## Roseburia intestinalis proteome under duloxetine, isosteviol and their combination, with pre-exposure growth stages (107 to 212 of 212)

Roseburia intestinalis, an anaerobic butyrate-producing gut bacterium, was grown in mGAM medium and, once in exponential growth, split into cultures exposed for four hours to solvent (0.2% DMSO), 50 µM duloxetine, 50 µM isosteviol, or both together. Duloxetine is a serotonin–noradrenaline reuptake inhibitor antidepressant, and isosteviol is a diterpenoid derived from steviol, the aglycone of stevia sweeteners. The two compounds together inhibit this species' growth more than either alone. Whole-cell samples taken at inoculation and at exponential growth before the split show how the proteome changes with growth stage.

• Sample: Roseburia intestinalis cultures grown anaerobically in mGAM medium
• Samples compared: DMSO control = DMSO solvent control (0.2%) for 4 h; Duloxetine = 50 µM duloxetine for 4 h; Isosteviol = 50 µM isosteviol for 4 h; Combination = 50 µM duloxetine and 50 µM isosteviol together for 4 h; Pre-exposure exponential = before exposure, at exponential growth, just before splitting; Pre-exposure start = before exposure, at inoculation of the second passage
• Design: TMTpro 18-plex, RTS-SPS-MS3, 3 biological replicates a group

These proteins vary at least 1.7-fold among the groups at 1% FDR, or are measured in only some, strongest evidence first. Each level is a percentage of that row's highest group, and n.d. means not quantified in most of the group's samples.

| gene | protein | DMSO control | Duloxetine | Isosteviol | Combination | Pre-exposure exponential | Pre-exposure start |
| --- | --- | --- | --- | --- | --- | --- | --- |
| ROSINTL182_09035 | Uncharacterized protein | 54 | 54 | 50 | 57 | 48 | 100 |
| ROSINTL182_09050 | ABC transporter, substrate-binding protein, family 5 | 93 | 89 | 100 | 88 | 67 | 50 |
| ROSINTL182_07870 | Rhodanese-like protein | 83 | 88 | 90 | 91 | 54 | 100 |
| ROSINTL182_09272 | Uncharacterized protein | 42 | 38 | 51 | 42 | 55 | 100 |
| fsa | Probable transaldolase | 41 | 47 | 49 | 43 | 46 | 100 |
| fucO | Lactaldehyde reductase | 53 | 61 | 57 | 69 | 61 | 100 |
| nagE | PTS system, N-acetylglucosamine-specific IIBC component | 46 | 42 | 43 | 44 | 53 | 100 |
| ROSINTL182_08258 | Twitching motility protein PilT | 53 | 60 | 61 | 66 | 58 | 100 |
| ROSINTL182_07882 | Phosphocarrier, HPr family | 37 | 55 | 47 | 58 | 28 | 100 |
| ROSINTL182_08273 | Site-specific recombinase, phage integrase family | 59 | 66 | 62 | 64 | 100 | 48 |
| ROSINTL182_08442 | Uncharacterized protein | 57 | 57 | 55 | 61 | 64 | 100 |
| ROSINTL182_05507 | ABC transporter, ATP-binding protein | 73 | 76 | 74 | 74 | 55 | 100 |
| pdxT | Pyridoxal 5'-phosphate synthase subunit PdxT | 89 | 100 | 86 | 68 | 43 | 78 |
| ROSINTL182_06794 | Beta-galactosidase trimerisation domain-containing protein | 91 | 100 | 92 | 96 | 47 | 62 |
| nrdR | Transcriptional repressor NrdR | 55 | 57 | 59 | 61 | 64 | 100 |
| ROSINTL182_07550 | ABC transporter, ATP-binding protein | 68 | 78 | 82 | 100 | 56 | 58 |
| ROSINTL182_06636 | NLPA lipoprotein | 66 | 56 | 70 | 67 | 100 | 64 |
| fabZ | 3-hydroxyacyl-[acyl-carrier-protein] dehydratase | 100 | 66 | 95 | 47 | 78 | 76 |
| ROSINTL182_05068 | SH3 domain protein | 58 | 70 | 52 | 82 | 100 | 43 |
| ROSINTL182_06038 | ABC transporter, ATP-binding protein | 69 | 55 | 73 | 51 | 100 | 85 |
| ROSINTL182_08339 | Amidohydrolase | 97 | 100 | 91 | 91 | 61 | 54 |
| ROSINTL182_07549 | ABC transmembrane type-1 domain-containing protein | 71 | 73 | 74 | 100 | 52 | 42 |
| ROSINTL182_08619 | Uncharacterized protein | 52 | 88 | 52 | 100 | 48 | 65 |
| ROSINTL182_09426 | Methyltransferase domain protein | 57 | 59 | 59 | 64 | 59 | 100 |
| gatC | Aspartyl/glutamyl-tRNA(Asn/Gln) amidotransferase subunit C | 61 | 64 | 53 | 57 | 100 | 45 |
| ROSINTL182_06217 | Chromosome partition protein Smc | 48 | 41 | 80 | 85 | 100 | 50 |
| fabF | 3-oxoacyl-[acyl-carrier-protein] synthase 2 | 100 | 64 | 93 | 50 | 82 | 86 |
| atpF | ATP synthase subunit b | 100 | 69 | 85 | 58 | 99 | 46 |
| spoVG | Putative septation protein SpoVG | 50 | 56 | 49 | 64 | 49 | 100 |
| ROSINTL182_07497 | Bacterial Ig-like domain-containing protein | 55 | 52 | 66 | 62 | 64 | 100 |
| gtfA | Sucrose 6(F)-phosphate phosphorylase | 84 | 92 | 96 | 100 | 52 | 99 |
| ROSINTL182_06950 | Rubredoxin | 100 | 76 | 85 | 89 | 54 | 57 |
| ROSINTL182_09049 | Solute-binding protein family 5 domain-containing protein | 99 | 93 | 100 | 86 | 71 | 52 |
| cspA | Cold shock protein CspA | 69 | 93 | 81 | 100 | 39 | 76 |
| ROSINTL182_08080 | TGc domain-containing protein | 62 | 56 | 67 | 60 | 100 | 39 |
| accD | Multifunctional fusion protein | 100 | 71 | 95 | 52 | 79 | 97 |
| ROSINTL182_06555 | N-acetylmuramoyl-L-alanine amidase | 100 | 100 | 95 | 94 | 52 | 77 |
| ROSINTL182_08110 | BIG2 domain-containing protein | 74 | 58 | 81 | 55 | 47 | 100 |
| ROSINTL182_05595 | Flagellar capping protein | 53 | 47 | 51 | 47 | 52 | 100 |
| ROSINTL182_09120 | Uncharacterized protein | 91 | 87 | 83 | 87 | 100 | 56 |
| ROSINTL182_06026 | HAMP domain protein | 61 | 55 | 65 | 54 | 64 | 100 |
| ROSINTL182_05226 | Phospho-2-dehydro-3-deoxyheptonate aldolase | 68 | 63 | 72 | 66 | 100 | 53 |
| ROSINTL182_06673 | F5/8 type C domain protein | 90 | 88 | 96 | 100 | 46 | 68 |
| ROSINTL182_09036 | Uncharacterized protein | 56 | 60 | 58 | 55 | 48 | 100 |
| ROSINTL182_09387 | Stage 0 sporulation protein A homolog | 52 | 52 | 54 | 53 | 59 | 100 |
| ROSINTL182_08507 | DUF4194 domain-containing protein | 82 | 75 | 74 | 75 | 100 | 55 |
| fabD | Malonyl CoA-acyl carrier protein transacylase | 95 | 71 | 92 | 52 | 71 | 100 |
| ROSINTL182_06495 | ABC transporter, solute-binding protein | 78 | 77 | 90 | 100 | 51 | 100 |
| ROSINTL182_08137 | ABC transporter, permease protein | 43 | 51 | 52 | 54 | 48 | 100 |
| glpK | Glycerol kinase | 53 | 57 | 56 | 62 | 63 | 100 |
| ROSINTL182_06179 | S4 domain protein | 89 | 100 | 89 | 94 | 41 | 61 |
| ROSINTL182_07685 | Bacteriocin-type signal sequence | 56 | 73 | 62 | 83 | 56 | 100 |
| glgP | Alpha-1,4 glucan phosphorylase | 57 | 72 | 60 | 82 | 63 | 100 |
| fabG | 3-oxoacyl-[acyl-carrier-protein] reductase | 100 | 73 | 93 | 53 | 91 | 89 |
| ROSINTL182_05508 | D-galactose-binding periplasmic protein | 51 | 56 | 58 | 71 | 48 | 100 |
| ROSINTL182_06127 | ABC transporter, ATP-binding protein | 65 | 91 | 68 | 100 | 57 | 70 |
| ROSINTL182_06554 | Glycosyltransferase, group 2 family protein | 99 | 67 | 88 | 53 | 100 | 91 |
| ROSINTL182_07516 | ATPase P | 60 | 57 | 60 | 61 | 52 | 100 |
| ROSINTL182_06707 | ISSag9, transposase family protein | 66 | 78 | 66 | 100 | 56 | 98 |
| ROSINTL182_05639 | ABC transporter, solute-binding protein | 47 | 50 | 49 | 50 | 58 | 100 |
| ROSINTL182_09388 | Uncharacterized protein | 71 | 81 | 66 | 86 | 52 | 100 |
| ROSINTL182_05888 | ABC transporter, solute-binding protein | 63 | 53 | 66 | 69 | 78 | 100 |
| ROSINTL182_07527 | Leucine-rich repeat domain-containing protein | 84 | 69 | 90 | 71 | 55 | 100 |
| ROSINTL182_06795 | Beta-galactosidase trimerisation domain-containing protein | 91 | 100 | 94 | 99 | 51 | 78 |
| pdxS | Pyridoxal 5'-phosphate synthase subunit PdxS | 91 | 100 | 87 | 67 | 47 | 90 |
| ROSINTL182_05966 | Uncharacterized protein | 53 | 44 | 48 | 52 | 46 | 100 |
| cas1 | CRISPR-associated endonuclease Cas1 | 66 | 47 | 64 | 47 | 77 | 100 |
| ROSINTL182_06091 | Uncharacterized protein | 100 | 55 | 84 | 53 | 49 | 54 |
| ROSINTL182_05912 | Bacterial group 2 Ig-like protein | 87 | 79 | 88 | 76 | 55 | 100 |
| ROSINTL182_08849 | Haloacid dehalogenase-like hydrolase | 63 | 54 | 65 | 54 | 63 | 100 |
| ROSINTL182_08043 | HPr domain-containing protein | 75 | 83 | 95 | 62 | 100 | 39 |
| ROSINTL182_06582 | Phosphocarrier, HPr family | 84 | 100 | 81 | 100 | 49 | 81 |
| ROSINTL182_06391 | Beta_helix domain-containing protein | 52 | 44 | 46 | 55 | 75 | 100 |
| ROSINTL182_09386 | Sensor histidine kinase NatK-like C-terminal domain-containing protein | 56 | 73 | 57 | 64 | 60 | 100 |
| ROSINTL182_06618 | Mannitol_dh_C domain-containing protein | 59 | 54 | 57 | 58 | 64 | 100 |
| acpP | Acyl carrier protein | 100 | 70 | 91 | 54 | 38 | 90 |
| ROSINTL182_05284 | Phosphocarrier, HPr family | 71 | 58 | 70 | 59 | 37 | 100 |
| ROSINTL182_06100 | Uncharacterized protein | 84 | 92 | 85 | 98 | 51 | 100 |
| ROSINTL182_06445 | AbiEi antitoxin N-terminal domain-containing protein | 56 | 53 | 61 | 64 | 61 | 100 |
| ROSINTL182_09174 | Stage 0 sporulation protein A homolog | 72 | 63 | 57 | 63 | 69 | 100 |
| araA | L-arabinose isomerase | 57 | 67 | 54 | 55 | 75 | 100 |
| ROSINTL182_07311 | ABC transporter, ATP-binding protein | 64 | 54 | 61 | 60 | 100 | 62 |
| ROSINTL182_08024 | Carbohydrate kinase, FGGY family protein | 49 | 47 | 46 | 50 | 44 | 100 |
| ROSINTL182_06610 | TSCPD domain-containing protein | 92 | 100 | 85 | 98 | 52 | 75 |
| ROSINTL182_06429 | Tartrate dehydratase subunit alpha | 40 | 52 | 49 | 49 | 60 | 100 |
| ROSINTL182_08406 | GLUG domain-containing protein | 69 | 73 | 77 | 83 | 58 | 100 |
| ROSINTL182_05829 | UPF0291 protein ROSINTL182_05829 | 91 | 91 | 89 | 97 | 100 | 56 |
| ROSINTL182_05532 | Uncharacterized protein | 79 | 51 | 69 | 56 | 64 | 100 |
| licT | Transcription antiterminator LicT | 47 | 59 | 40 | 65 | 52 | 100 |
| ROSINTL182_06502 | Alpha-galactosidase | 94 | 90 | 95 | 94 | 57 | 100 |
| ROSINTL182_08701 | Heavy metal-associated domain protein | 84 | 90 | 86 | 100 | 43 | 84 |
| ROSINTL182_08142 | Transcriptional regulator, LacI family | 64 | 73 | 63 | 85 | 56 | 100 |
| ROSINTL182_09119 | Uncharacterized protein | 62 | 62 | 57 | 73 | 100 | 59 |
| ptbA | PTS system, glucose subfamily, IIA component | 53 | 72 | 63 | 74 | 60 | 100 |
| ROSINTL182_06401 | Xylosidase/arabinosidase | 80 | 95 | 90 | 100 | 55 | 88 |
| flgM | Negative regulator of flagellin synthesis | 73 | 66 | 72 | 51 | 100 | 95 |
| ROSINTL182_05285 | Phosphoenolpyruvate-dependent sugar phosphotransferase system, EIIA 2 | 77 | 56 | 76 | 52 | 60 | 100 |
| ROSINTL182_05971 | Nucleotidyltransferase family protein | 76 | 73 | 70 | 51 | 85 | 100 |
| ROSINTL182_08612 | Copper-exporting P-type ATPase | 86 | 93 | 85 | 100 | 52 | 68 |
| ROSINTL182_05293 | IS66 family element, transposase | 77 | 68 | 70 | 59 | 100 | 57 |
| ROSINTL182_06085 | Transcriptional regulator, Spx/MgsR family | 85 | 93 | 91 | 89 | 48 | 100 |
| ROSINTL182_07296 | RecBCD enzyme subunit RecD | 88 | 66 | 83 | 58 | 100 | 67 |
| ptsP | Phosphoenolpyruvate-protein phosphotransferase | 65 | 55 | 69 | 53 | 55 | 100 |
| ROSINTL182_06110 | Orotate phosphoribosyltransferase | 78 | 83 | 66 | 80 | 57 | 100 |
| ROSINTL182_07310 | ABC transporter, ATP-binding protein | 66 | 65 | 70 | 63 | 100 | 56 |
| ROSINTL182_06210 | Cys-tRNA(Pro)/Cys-tRNA(Cys) deacylase | 94 | 94 | 97 | 97 | 57 | 100 |